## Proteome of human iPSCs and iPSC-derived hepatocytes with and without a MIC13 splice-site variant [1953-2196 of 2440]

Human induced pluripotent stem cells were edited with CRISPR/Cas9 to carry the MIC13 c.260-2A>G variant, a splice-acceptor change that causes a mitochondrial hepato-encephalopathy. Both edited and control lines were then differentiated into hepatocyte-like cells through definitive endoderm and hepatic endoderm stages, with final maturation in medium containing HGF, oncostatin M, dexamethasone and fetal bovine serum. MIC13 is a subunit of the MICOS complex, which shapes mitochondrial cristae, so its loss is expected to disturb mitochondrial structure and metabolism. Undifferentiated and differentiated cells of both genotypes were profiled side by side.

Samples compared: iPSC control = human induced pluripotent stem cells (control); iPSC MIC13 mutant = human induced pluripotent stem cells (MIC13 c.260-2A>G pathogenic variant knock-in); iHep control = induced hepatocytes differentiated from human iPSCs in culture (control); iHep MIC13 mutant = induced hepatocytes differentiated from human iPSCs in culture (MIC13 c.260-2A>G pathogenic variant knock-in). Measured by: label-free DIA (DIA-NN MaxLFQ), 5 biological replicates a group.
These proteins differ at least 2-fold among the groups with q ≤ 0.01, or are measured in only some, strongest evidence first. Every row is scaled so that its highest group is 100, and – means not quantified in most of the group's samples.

OPTN: iPSC control = 45, iPSC MIC13 mutant = 45, iHep control = 98, iHep MIC13 mutant = 100; RPS6: iPSC control = 85, iPSC MIC13 mutant = 100, iHep control = 49, iHep MIC13 mutant = 54; AVEN: iPSC control = 67, iPSC MIC13 mutant = 100, iHep control = 39, iHep MIC13 mutant = 40; PPIC: iPSC control = 35, iPSC MIC13 mutant = 31, iHep control = 100, iHep MIC13 mutant = 94; UNG: iPSC control = 100, iPSC MIC13 mutant = 83, iHep control = 45, iHep MIC13 mutant = 54; RNASEL: iPSC control = –, iPSC MIC13 mutant = 40, iHep control = 92, iHep MIC13 mutant = 100; TRAPPC10: iPSC control = 46, iPSC MIC13 mutant = 61, iHep control = 100, iHep MIC13 mutant = 97; TCF20: iPSC control = 100, iPSC MIC13 mutant = 91, iHep control = 50, iHep MIC13 mutant = 53; RPS21: iPSC control = 67, iPSC MIC13 mutant = 100, iHep control = 38, iHep MIC13 mutant = 50; HPS5: iPSC control = 30, iPSC MIC13 mutant = –, iHep control = 100, iHep MIC13 mutant = 34; RAP2B: iPSC control = 61, iPSC MIC13 mutant = 49, iHep control = 87, iHep MIC13 mutant = 100; MT1F: iPSC control = 100, iPSC MIC13 mutant = 31, iHep control = 26, iHep MIC13 mutant = 19; GNAO1: iPSC control = 89, iPSC MIC13 mutant = 100, iHep control = 41, iHep MIC13 mutant = 46; GAL: iPSC control = 100, iPSC MIC13 mutant = 42, iHep control = –, iHep MIC13 mutant = –; CALR: iPSC control = 61, iPSC MIC13 mutant = 48, iHep control = 82, iHep MIC13 mutant = 100; ORAI1: iPSC control = 52, iPSC MIC13 mutant = 41, iHep control = 100, iHep MIC13 mutant = 98; FAH: iPSC control = 45, iPSC MIC13 mutant = 63, iHep control = 84, iHep MIC13 mutant = 100; DNTTIP2: iPSC control = 100, iPSC MIC13 mutant = 94, iHep control = 47, iHep MIC13 mutant = 51; SMN1: iPSC control = 100, iPSC MIC13 mutant = 99, iHep control = 50, iHep MIC13 mutant = 49; KIN: iPSC control = 100, iPSC MIC13 mutant = 90, iHep control = 47, iHep MIC13 mutant = –.
WASL: iPSC control = 46, iPSC MIC13 mutant = 58, iHep control = 85, iHep MIC13 mutant = 100; GIGYF1: iPSC control = 100, iPSC MIC13 mutant = 83, iHep control = –, iHep MIC13 mutant = 30; WDR12: iPSC control = 86, iPSC MIC13 mutant = 100, iHep control = 42, iHep MIC13 mutant = 49; RRAS2: iPSC control = 73, iPSC MIC13 mutant = 49, iHep control = 97, iHep MIC13 mutant = 100; FASTK: iPSC control = 48, iPSC MIC13 mutant = 48, iHep control = 86, iHep MIC13 mutant = 100; ORC3: iPSC control = 100, iPSC MIC13 mutant = 98, iHep control = 38, iHep MIC13 mutant = 37; TALDO1: iPSC control = 48, iPSC MIC13 mutant = 76, iHep control = 100, iHep MIC13 mutant = 89; FLYWCH2: iPSC control = 37, iPSC MIC13 mutant = 47, iHep control = 100, iHep MIC13 mutant = 84; PDCD5: iPSC control = 72, iPSC MIC13 mutant = 100, iHep control = 46, iHep MIC13 mutant = 43; GLMN: iPSC control = 82, iPSC MIC13 mutant = 100, iHep control = 44, iHep MIC13 mutant = –; MBP: iPSC control = 55, iPSC MIC13 mutant = 48, iHep control = 88, iHep MIC13 mutant = 100; FABP3: iPSC control = 43, iPSC MIC13 mutant = 82, iHep control = 64, iHep MIC13 mutant = 100; RIOK1: iPSC control = 35, iPSC MIC13 mutant = 41, iHep control = 100, iHep MIC13 mutant = 73; PTMS: iPSC control = 25, iPSC MIC13 mutant = 66, iHep control = 100, iHep MIC13 mutant = 78; TBC1D9B: iPSC control = 45, iPSC MIC13 mutant = 64, iHep control = 100, iHep MIC13 mutant = 94; MSI1: iPSC control = 44, iPSC MIC13 mutant = 64, iHep control = 100, iHep MIC13 mutant = 77; RABEP1: iPSC control = 43, iPSC MIC13 mutant = 60, iHep control = 100, iHep MIC13 mutant = 88; ALCAM: iPSC control = 55, iPSC MIC13 mutant = 48, iHep control = 83, iHep MIC13 mutant = 100; SPATS2: iPSC control = 42, iPSC MIC13 mutant = 63, iHep control = 100, iHep MIC13 mutant = 86; CDS2: iPSC control = 67, iPSC MIC13 mutant = 39, iHep control = 100, iHep MIC13 mutant = 94.
KDM4B: iPSC control = 45, iPSC MIC13 mutant = 50, iHep control = 100, iHep MIC13 mutant = 87; ZNF691: iPSC control = 99, iPSC MIC13 mutant = 100, iHep control = 53, iHep MIC13 mutant = 47; LDHB: iPSC control = 62, iPSC MIC13 mutant = 100, iHep control = 47, iHep MIC13 mutant = 46; ZNF592: iPSC control = 43, iPSC MIC13 mutant = 42, iHep control = 90, iHep MIC13 mutant = 100; MGMT: iPSC control = 49, iPSC MIC13 mutant = 57, iHep control = 100, iHep MIC13 mutant = 89; TRIP10: iPSC control = 50, iPSC MIC13 mutant = 50, iHep control = 100, iHep MIC13 mutant = 91; FHIP2A: iPSC control = 42, iPSC MIC13 mutant = 43, iHep control = 100, iHep MIC13 mutant = 82; MMS19: iPSC control = 78, iPSC MIC13 mutant = 100, iHep control = 47, iHep MIC13 mutant = 53; DPF2: iPSC control = 74, iPSC MIC13 mutant = 100, iHep control = 44, iHep MIC13 mutant = 64; MAP4K3: iPSC control = 100, iPSC MIC13 mutant = 92, iHep control = 51, iHep MIC13 mutant = 46; CORO7: iPSC control = 41, iPSC MIC13 mutant = 58, iHep control = 100, iHep MIC13 mutant = 95; RPL23: iPSC control = 75, iPSC MIC13 mutant = 100, iHep control = 48, iHep MIC13 mutant = 42; ERVH48-1: iPSC control = 100, iPSC MIC13 mutant = 39, iHep control = 64, iHep MIC13 mutant = 72; ZBTB33: iPSC control = 100, iPSC MIC13 mutant = –, iHep control = 43, iHep MIC13 mutant = 47; HSD17B11: iPSC control = 44, iPSC MIC13 mutant = 47, iHep control = 82, iHep MIC13 mutant = 100; GNL3: iPSC control = 100, iPSC MIC13 mutant = 81, iHep control = 47, iHep MIC13 mutant = 48; REPIN1: iPSC control = 65, iPSC MIC13 mutant = 100, iHep control = 42, iHep MIC13 mutant = 46; RNF5: iPSC control = 100, iPSC MIC13 mutant = 82, iHep control = 46, iHep MIC13 mutant = 45; CCDC22: iPSC control = 45, iPSC MIC13 mutant = –, iHep control = 98, iHep MIC13 mutant = 100; GUSB: iPSC control = 48, iPSC MIC13 mutant = 43, iHep control = 83, iHep MIC13 mutant = 100.
IRF2BP1: iPSC control = 91, iPSC MIC13 mutant = 100, iHep control = 47, iHep MIC13 mutant = 50; GGCT: iPSC control = 62, iPSC MIC13 mutant = 100, iHep control = 42, iHep MIC13 mutant = 44; RAB15: iPSC control = 61, iPSC MIC13 mutant = 50, iHep control = 100, iHep MIC13 mutant = 68; KIF1C: iPSC control = 42, iPSC MIC13 mutant = 59, iHep control = 100, iHep MIC13 mutant = 93; RNFT1: iPSC control = 60, iPSC MIC13 mutant = 50, iHep control = 100, iHep MIC13 mutant = 81; RAB1B: iPSC control = 48, iPSC MIC13 mutant = 45, iHep control = 88, iHep MIC13 mutant = 100; ARK2N: iPSC control = 96, iPSC MIC13 mutant = 100, iHep control = 58, iHep MIC13 mutant = 38; FIBP: iPSC control = 100, iPSC MIC13 mutant = 90, iHep control = 48, iHep MIC13 mutant = 64; MDP1: iPSC control = 73, iPSC MIC13 mutant = 100, iHep control = –, iHep MIC13 mutant = 41; TGFBR3: iPSC control = –, iPSC MIC13 mutant = –, iHep control = 42, iHep MIC13 mutant = 100; C19orf25: iPSC control = 34, iPSC MIC13 mutant = 41, iHep control = 100, iHep MIC13 mutant = 86; TTC38: iPSC control = –, iPSC MIC13 mutant = 46, iHep control = 81, iHep MIC13 mutant = 100; MAEA: iPSC control = 82, iPSC MIC13 mutant = 100, iHep control = 29, iHep MIC13 mutant = 52; CYCS: iPSC control = 68, iPSC MIC13 mutant = 40, iHep control = 100, iHep MIC13 mutant = 71; NEURL4: iPSC control = 100, iPSC MIC13 mutant = 75, iHep control = 42, iHep MIC13 mutant = –; FARP2: iPSC control = 50, iPSC MIC13 mutant = 49, iHep control = 100, iHep MIC13 mutant = 91; FAM8A1: iPSC control = 54, iPSC MIC13 mutant = 43, iHep control = 89, iHep MIC13 mutant = 100; TNC: iPSC control = –, iPSC MIC13 mutant = –, iHep control = 100, iHep MIC13 mutant = 48; IMP3: iPSC control = 100, iPSC MIC13 mutant = 67, iHep control = 36, iHep MIC13 mutant = –; SLC12A2: iPSC control = 86, iPSC MIC13 mutant = 100, iHep control = 33, iHep MIC13 mutant = 37.
MTO1: iPSC control = 100, iPSC MIC13 mutant = 81, iHep control = 42, iHep MIC13 mutant = 68; WDR81: iPSC control = 41, iPSC MIC13 mutant = 64, iHep control = 100, iHep MIC13 mutant = 77; DHX57: iPSC control = 91, iPSC MIC13 mutant = 100, iHep control = –, iHep MIC13 mutant = 44; TAF7: iPSC control = 100, iPSC MIC13 mutant = 95, iHep control = 46, iHep MIC13 mutant = 46; RAMAC: iPSC control = 100, iPSC MIC13 mutant = 83, iHep control = 45, iHep MIC13 mutant = 45; NAA25: iPSC control = 92, iPSC MIC13 mutant = 100, iHep control = 55, iHep MIC13 mutant = 38; TIMP3: iPSC control = –, iPSC MIC13 mutant = –, iHep control = 100, iHep MIC13 mutant = 47; HNRNPH3: iPSC control = 44, iPSC MIC13 mutant = 53, iHep control = 99, iHep MIC13 mutant = 100; HMGN2: iPSC control = 42, iPSC MIC13 mutant = 41, iHep control = 64, iHep MIC13 mutant = 100; LAMC3: iPSC control = 100, iPSC MIC13 mutant = 42, iHep control = –, iHep MIC13 mutant = –; TUBA4A: iPSC control = 66, iPSC MIC13 mutant = 100, iHep control = 48, iHep MIC13 mutant = 48; LSM14B: iPSC control = 94, iPSC MIC13 mutant = 100, iHep control = 46, iHep MIC13 mutant = –; AK1: iPSC control = 75, iPSC MIC13 mutant = 100, iHep control = 48, iHep MIC13 mutant = 55; DPEP1: iPSC control = –, iPSC MIC13 mutant = –, iHep control = 60, iHep MIC13 mutant = 100; ZNF618: iPSC control = 100, iPSC MIC13 mutant = 95, iHep control = –, iHep MIC13 mutant = 44; USF2: iPSC control = 100, iPSC MIC13 mutant = 91, iHep control = 51, iHep MIC13 mutant = 48; MON2: iPSC control = 43, iPSC MIC13 mutant = 57, iHep control = 100, iHep MIC13 mutant = 97; BAX: iPSC control = 43, iPSC MIC13 mutant = 54, iHep control = 87, iHep MIC13 mutant = 100; AMIGO3: iPSC control = 100, iPSC MIC13 mutant = 39, iHep control = –, iHep MIC13 mutant = –; AGPAT5: iPSC control = 100, iPSC MIC13 mutant = 86, iHep control = 53, iHep MIC13 mutant = 48.
ITGB6: iPSC control = –, iPSC MIC13 mutant = –, iHep control = 100, iHep MIC13 mutant = 44; PRKCQ: iPSC control = 100, iPSC MIC13 mutant = 55, iHep control = –, iHep MIC13 mutant = 42; CNN2: iPSC control = 76, iPSC MIC13 mutant = 100, iHep control = 60, iHep MIC13 mutant = 47; SENP2: iPSC control = 100, iPSC MIC13 mutant = 67, iHep control = 51, iHep MIC13 mutant = 40; SPICE1: iPSC control = 100, iPSC MIC13 mutant = 94, iHep control = 52, iHep MIC13 mutant = 48; MAPRE2: iPSC control = 85, iPSC MIC13 mutant = 100, iHep control = 55, iHep MIC13 mutant = 44; OMA1: iPSC control = 61, iPSC MIC13 mutant = 48, iHep control = 100, iHep MIC13 mutant = 84; RAB13: iPSC control = 100, iPSC MIC13 mutant = 94, iHep control = 49, iHep MIC13 mutant = 47; KIF16B: iPSC control = 49, iPSC MIC13 mutant = 50, iHep control = 83, iHep MIC13 mutant = 100; STAT5B: iPSC control = 77, iPSC MIC13 mutant = 100, iHep control = 50, iHep MIC13 mutant = 67; ICE2: iPSC control = 90, iPSC MIC13 mutant = 100, iHep control = 41, iHep MIC13 mutant = –; NR6A1: iPSC control = 41, iPSC MIC13 mutant = 100, iHep control = 57, iHep MIC13 mutant = 47; PLSCR1: iPSC control = 100, iPSC MIC13 mutant = 65, iHep control = 49, iHep MIC13 mutant = 54; LAMTOR2: iPSC control = 42, iPSC MIC13 mutant = 58, iHep control = 81, iHep MIC13 mutant = 100; FKBP1A: iPSC control = 65, iPSC MIC13 mutant = 100, iHep control = 50, iHep MIC13 mutant = 62; TRAPPC5: iPSC control = 42, iPSC MIC13 mutant = 56, iHep control = 100, iHep MIC13 mutant = 99; TPT1: iPSC control = 71, iPSC MIC13 mutant = 100, iHep control = 50, iHep MIC13 mutant = 52; BCAR1: iPSC control = 100, iPSC MIC13 mutant = 80, iHep control = 47, iHep MIC13 mutant = –; TBCC: iPSC control = 51, iPSC MIC13 mutant = 100, iHep control = 36, iHep MIC13 mutant = –; ZSCAN2: iPSC control = 100, iPSC MIC13 mutant = 83, iHep control = –, iHep MIC13 mutant = 42.
TRIM27: iPSC control = 100, iPSC MIC13 mutant = 96, iHep control = –, iHep MIC13 mutant = 42; NELFA: iPSC control = 82, iPSC MIC13 mutant = 100, iHep control = 51, iHep MIC13 mutant = 49; ASAP2: iPSC control = 54, iPSC MIC13 mutant = 49, iHep control = 100, iHep MIC13 mutant = 73; PBDC1: iPSC control = 86, iPSC MIC13 mutant = 100, iHep control = 44, iHep MIC13 mutant = 48; BRD9: iPSC control = 100, iPSC MIC13 mutant = 78, iHep control = 50, iHep MIC13 mutant = 56; LCT: iPSC control = –, iPSC MIC13 mutant = –, iHep control = 100, iHep MIC13 mutant = 56; ATF6: iPSC control = 100, iPSC MIC13 mutant = 74, iHep control = –, iHep MIC13 mutant = 45; COLEC12: iPSC control = –, iPSC MIC13 mutant = –, iHep control = 48, iHep MIC13 mutant = 100; PRPF18: iPSC control = 93, iPSC MIC13 mutant = 100, iHep control = 41, iHep MIC13 mutant = –; FAF1: iPSC control = 68, iPSC MIC13 mutant = 100, iHep control = 47, iHep MIC13 mutant = 55; ACAP2: iPSC control = 84, iPSC MIC13 mutant = 100, iHep control = 47, iHep MIC13 mutant = 64; RBAK: iPSC control = 100, iPSC MIC13 mutant = 100, iHep control = 49, iHep MIC13 mutant = 53; MSTO1: iPSC control = 74, iPSC MIC13 mutant = 100, iHep control = 52, iHep MIC13 mutant = 50; CDC23: iPSC control = 79, iPSC MIC13 mutant = 100, iHep control = 55, iHep MIC13 mutant = 49; BMP2K: iPSC control = 39, iPSC MIC13 mutant = 42, iHep control = 100, iHep MIC13 mutant = 75; DYNC2H1: iPSC control = 100, iPSC MIC13 mutant = 99, iHep control = –, iHep MIC13 mutant = 43; C17orf75: iPSC control = 62, iPSC MIC13 mutant = 42, iHep control = 83, iHep MIC13 mutant = 100; ADGRG2: iPSC control = 100, iPSC MIC13 mutant = 53, iHep control = –, iHep MIC13 mutant = –; ATRX: iPSC control = 100, iPSC MIC13 mutant = 100, iHep control = 45, iHep MIC13 mutant = 56; TCAF1: iPSC control = 47, iPSC MIC13 mutant = 69, iHep control = 100, iHep MIC13 mutant = 92.
WBP4: iPSC control = 91, iPSC MIC13 mutant = 100, iHep control = 38, iHep MIC13 mutant = –; MTARC2: iPSC control = 39, iPSC MIC13 mutant = 47, iHep control = 89, iHep MIC13 mutant = 100; LEFTY2: iPSC control = 48, iPSC MIC13 mutant = –, iHep control = 100, iHep MIC13 mutant = 64; Q6ZSR9 (Uncharacterized protein FLJ45252): iPSC control = 59, iPSC MIC13 mutant = 44, iHep control = 100, iHep MIC13 mutant = 95; VDAC2: iPSC control = 45, iPSC MIC13 mutant = 39, iHep control = 100, iHep MIC13 mutant = 77; OSBPL3: iPSC control = 49, iPSC MIC13 mutant = 47, iHep control = 100, iHep MIC13 mutant = 89; RPS3: iPSC control = 84, iPSC MIC13 mutant = 100, iHep control = 47, iHep MIC13 mutant = 58; STEAP3: iPSC control = 67, iPSC MIC13 mutant = 63, iHep control = 100, iHep MIC13 mutant = 48; REPS2: iPSC control = 43, iPSC MIC13 mutant = 46, iHep control = 100, iHep MIC13 mutant = 99; CHST11: iPSC control = 100, iPSC MIC13 mutant = 46, iHep control = –, iHep MIC13 mutant = –; GPC1: iPSC control = 81, iPSC MIC13 mutant = 62, iHep control = 50, iHep MIC13 mutant = 100; BAG5: iPSC control = 85, iPSC MIC13 mutant = 100, iHep control = –, iHep MIC13 mutant = 45; RALGAPA2: iPSC control = 42, iPSC MIC13 mutant = –, iHep control = 100, iHep MIC13 mutant = 100; TUBA3C/TUBA3D/TUBA3E: iPSC control = 57, iPSC MIC13 mutant = 100, iHep control = 46, iHep MIC13 mutant = 49; COIL: iPSC control = 100, iPSC MIC13 mutant = 88, iHep control = 44, iHep MIC13 mutant = 53; MPZL1: iPSC control = 58, iPSC MIC13 mutant = 44, iHep control = 100, iHep MIC13 mutant = 81; PUSL1: iPSC control = 39, iPSC MIC13 mutant = –, iHep control = 42, iHep MIC13 mutant = 100; DAPK3: iPSC control = 58, iPSC MIC13 mutant = 45, iHep control = 100, iHep MIC13 mutant = 90; FTH1: iPSC control = 100, iPSC MIC13 mutant = 57, iHep control = 55, iHep MIC13 mutant = 48; ATP5IF1: iPSC control = 53, iPSC MIC13 mutant = 48, iHep control = 82, iHep MIC13 mutant = 100.
VGF: iPSC control = 45, iPSC MIC13 mutant = 100, iHep control = –, iHep MIC13 mutant = –; GTF2H3: iPSC control = 100, iPSC MIC13 mutant = 87, iHep control = –, iHep MIC13 mutant = 43; GAB1: iPSC control = 41, iPSC MIC13 mutant = 48, iHep control = 100, iHep MIC13 mutant = 80; AFF1: iPSC control = 62, iPSC MIC13 mutant = 45, iHep control = 69, iHep MIC13 mutant = 100; ANGEL1: iPSC control = 46, iPSC MIC13 mutant = –, iHep control = 99, iHep MIC13 mutant = 100; EIF1AD: iPSC control = 100, iPSC MIC13 mutant = 99, iHep control = 51, iHep MIC13 mutant = 50; TINAGL1: iPSC control = –, iPSC MIC13 mutant = –, iHep control = 100, iHep MIC13 mutant = 42; FTL: iPSC control = 86, iPSC MIC13 mutant = 47, iHep control = 100, iHep MIC13 mutant = 87; PHRF1: iPSC control = 100, iPSC MIC13 mutant = 68, iHep control = 63, iHep MIC13 mutant = 48; RPS25: iPSC control = 74, iPSC MIC13 mutant = 100, iHep control = 37, iHep MIC13 mutant = 39; RIPOR2: iPSC control = 49, iPSC MIC13 mutant = 45, iHep control = 100, iHep MIC13 mutant = 51; YY1: iPSC control = 79, iPSC MIC13 mutant = 100, iHep control = 45, iHep MIC13 mutant = 42; CPM: iPSC control = –, iPSC MIC13 mutant = –, iHep control = 100, iHep MIC13 mutant = 40; TMEM131L: iPSC control = 100, iPSC MIC13 mutant = 91, iHep control = 45, iHep MIC13 mutant = 49; CNMD: iPSC control = 100, iPSC MIC13 mutant = 40, iHep control = –, iHep MIC13 mutant = –; FADS3: iPSC control = 100, iPSC MIC13 mutant = 65, iHep control = 44, iHep MIC13 mutant = 59; GSK3A: iPSC control = 78, iPSC MIC13 mutant = 100, iHep control = 44, iHep MIC13 mutant = 45; SLC7A8: iPSC control = 100, iPSC MIC13 mutant = 60, iHep control = –, iHep MIC13 mutant = 36; PPP2R5C: iPSC control = 97, iPSC MIC13 mutant = 100, iHep control = 52, iHep MIC13 mutant = 50; MAGED1: iPSC control = 46, iPSC MIC13 mutant = 70, iHep control = 100, iHep MIC13 mutant = 82.
VWA1: iPSC control = 100, iPSC MIC13 mutant = 46, iHep control = 76, iHep MIC13 mutant = 83; NDUFA12: iPSC control = 72, iPSC MIC13 mutant = 49, iHep control = 100, iHep MIC13 mutant = 100; UQCR10: iPSC control = 52, iPSC MIC13 mutant = 45, iHep control = 86, iHep MIC13 mutant = 100; EDIL3: iPSC control = 100, iPSC MIC13 mutant = 63, iHep control = –, iHep MIC13 mutant = –; ENOPH1: iPSC control = 76, iPSC MIC13 mutant = 100, iHep control = 47, iHep MIC13 mutant = 58; GHITM: iPSC control = 58, iPSC MIC13 mutant = 45, iHep control = 100, iHep MIC13 mutant = 79; ABHD14B: iPSC control = –, iPSC MIC13 mutant = 34, iHep control = 100, iHep MIC13 mutant = 95; METTL2B: iPSC control = 40, iPSC MIC13 mutant = 55, iHep control = 71, iHep MIC13 mutant = 100; ZNF761: iPSC control = 100, iPSC MIC13 mutant = 78, iHep control = 52, iHep MIC13 mutant = 49; ATP11B: iPSC control = 47, iPSC MIC13 mutant = –, iHep control = 86, iHep MIC13 mutant = 100; DLG5: iPSC control = 100, iPSC MIC13 mutant = 77, iHep control = 48, iHep MIC13 mutant = 49; PRR36: iPSC control = 49, iPSC MIC13 mutant = 100, iHep control = –, iHep MIC13 mutant = –; ST7: iPSC control = 100, iPSC MIC13 mutant = 78, iHep control = 41, iHep MIC13 mutant = 50; PPP1R18: iPSC control = 62, iPSC MIC13 mutant = 42, iHep control = 100, iHep MIC13 mutant = 89; NEDD4: iPSC control = 49, iPSC MIC13 mutant = 52, iHep control = 69, iHep MIC13 mutant = 100; CPT1C: iPSC control = 93, iPSC MIC13 mutant = 100, iHep control = 54, iHep MIC13 mutant = 50; SLC4A2: iPSC control = 100, iPSC MIC13 mutant = 55, iHep control = –, iHep MIC13 mutant = –; TOMM40L: iPSC control = 42, iPSC MIC13 mutant = –, iHep control = 100, iHep MIC13 mutant = 73; HERPUD2: iPSC control = 47, iPSC MIC13 mutant = 56, iHep control = 100, iHep MIC13 mutant = 60; RCOR1: iPSC control = 50, iPSC MIC13 mutant = 54, iHep control = 77, iHep MIC13 mutant = 100.
MDC1: iPSC control = 94, iPSC MIC13 mutant = 100, iHep control = 49, iHep MIC13 mutant = 58; ECHDC1: iPSC control = 90, iPSC MIC13 mutant = 100, iHep control = 51, iHep MIC13 mutant = 47; ACAD11: iPSC control = –, iPSC MIC13 mutant = –, iHep control = 71, iHep MIC13 mutant = 100; C15orf39: iPSC control = 83, iPSC MIC13 mutant = 100, iHep control = 58, iHep MIC13 mutant = 48; MCF2L: iPSC control = 48, iPSC MIC13 mutant = 51, iHep control = 100, iHep MIC13 mutant = 100; CCDC120: iPSC control = 33, iPSC MIC13 mutant = –, iHep control = 100, iHep MIC13 mutant = 68; AKAP6: iPSC control = 100, iPSC MIC13 mutant = 81, iHep control = 40, iHep MIC13 mutant = 42; LETMD1: iPSC control = 40, iPSC MIC13 mutant = –, iHep control = 100, iHep MIC13 mutant = 88; SPAG7: iPSC control = 62, iPSC MIC13 mutant = 100, iHep control = –, iHep MIC13 mutant = 35; TMEM192: iPSC control = –, iPSC MIC13 mutant = 39, iHep control = 100, iHep MIC13 mutant = 78; TMEM59: iPSC control = 100, iPSC MIC13 mutant = 56, iHep control = 60, iHep MIC13 mutant = 49; TRMT61B: iPSC control = 100, iPSC MIC13 mutant = 72, iHep control = 50, iHep MIC13 mutant = 49; STAM2: iPSC control = –, iPSC MIC13 mutant = 46, iHep control = 97, iHep MIC13 mutant = 100; HSPB1: iPSC control = 56, iPSC MIC13 mutant = 53, iHep control = 100, iHep MIC13 mutant = 48; FRG1: iPSC control = 100, iPSC MIC13 mutant = 94, iHep control = 63, iHep MIC13 mutant = 50; B3GLCT: iPSC control = 58, iPSC MIC13 mutant = 46, iHep control = 98, iHep MIC13 mutant = 100; PHLDB2: iPSC control = 61, iPSC MIC13 mutant = 49, iHep control = 100, iHep MIC13 mutant = 87; FUNDC2: iPSC control = 57, iPSC MIC13 mutant = 49, iHep control = 96, iHep MIC13 mutant = 100; TBC1D22A: iPSC control = 42, iPSC MIC13 mutant = 66, iHep control = 100, iHep MIC13 mutant = 94; LIAS: iPSC control = 100, iPSC MIC13 mutant = 65, iHep control = 57, iHep MIC13 mutant = 48.
VGLL4: iPSC control = 100, iPSC MIC13 mutant = 91, iHep control = 53, iHep MIC13 mutant = 48; ASGR1: iPSC control = –, iPSC MIC13 mutant = –, iHep control = 59, iHep MIC13 mutant = 100; MICOS13: iPSC control = 49, iPSC MIC13 mutant = –, iHep control = 100, iHep MIC13 mutant = –; IGBP1: iPSC control = 82, iPSC MIC13 mutant = 100, iHep control = 48, iHep MIC13 mutant = 57; ZFAND6: iPSC control = 92, iPSC MIC13 mutant = 100, iHep control = 41, iHep MIC13 mutant = –; HMGA2: iPSC control = 42, iPSC MIC13 mutant = 54, iHep control = 93, iHep MIC13 mutant = 100; RASA2: iPSC control = 49, iPSC MIC13 mutant = 77, iHep control = 100, iHep MIC13 mutant = 84; PHLDA3: iPSC control = –, iPSC MIC13 mutant = 45, iHep control = 90, iHep MIC13 mutant = 100; FKBP9: iPSC control = –, iPSC MIC13 mutant = –, iHep control = 72, iHep MIC13 mutant = 100; ACOT8: iPSC control = 60, iPSC MIC13 mutant = 49, iHep control = 100, iHep MIC13 mutant = 87; RPAP2: iPSC control = 91, iPSC MIC13 mutant = 100, iHep control = 45, iHep MIC13 mutant = 40; CWF19L1: iPSC control = 99, iPSC MIC13 mutant = 100, iHep control = 52, iHep MIC13 mutant = 50; SPRY4: iPSC control = 100, iPSC MIC13 mutant = 54, iHep control = –, iHep MIC13 mutant = –; PGLS: iPSC control = 36, iPSC MIC13 mutant = 71, iHep control = 82, iHep MIC13 mutant = 100; PHKB: iPSC control = –, iPSC MIC13 mutant = 45, iHep control = 100, iHep MIC13 mutant = 91; PDE5A: iPSC control = 49, iPSC MIC13 mutant = 50, iHep control = 72, iHep MIC13 mutant = 100; LANCL1: iPSC control = 46, iPSC MIC13 mutant = 100, iHep control = 47, iHep MIC13 mutant = 63; UCKL1: iPSC control = 80, iPSC MIC13 mutant = 100, iHep control = 47, iHep MIC13 mutant = 42; ATP6V1G1: iPSC control = 50, iPSC MIC13 mutant = 62, iHep control = 100, iHep MIC13 mutant = 89; CLSTN1: iPSC control = 99, iPSC MIC13 mutant = 90, iHep control = 35, iHep MIC13 mutant = 100.
TUT1: iPSC control = 90, iPSC MIC13 mutant = 100, iHep control = 44, iHep MIC13 mutant = –; THBD: iPSC control = –, iPSC MIC13 mutant = –, iHep control = 100, iHep MIC13 mutant = 56; RNF14: iPSC control = 65, iPSC MIC13 mutant = 100, iHep control = 58, iHep MIC13 mutant = 45; COL9A3: iPSC control = 100, iPSC MIC13 mutant = 44, iHep control = –, iHep MIC13 mutant = –.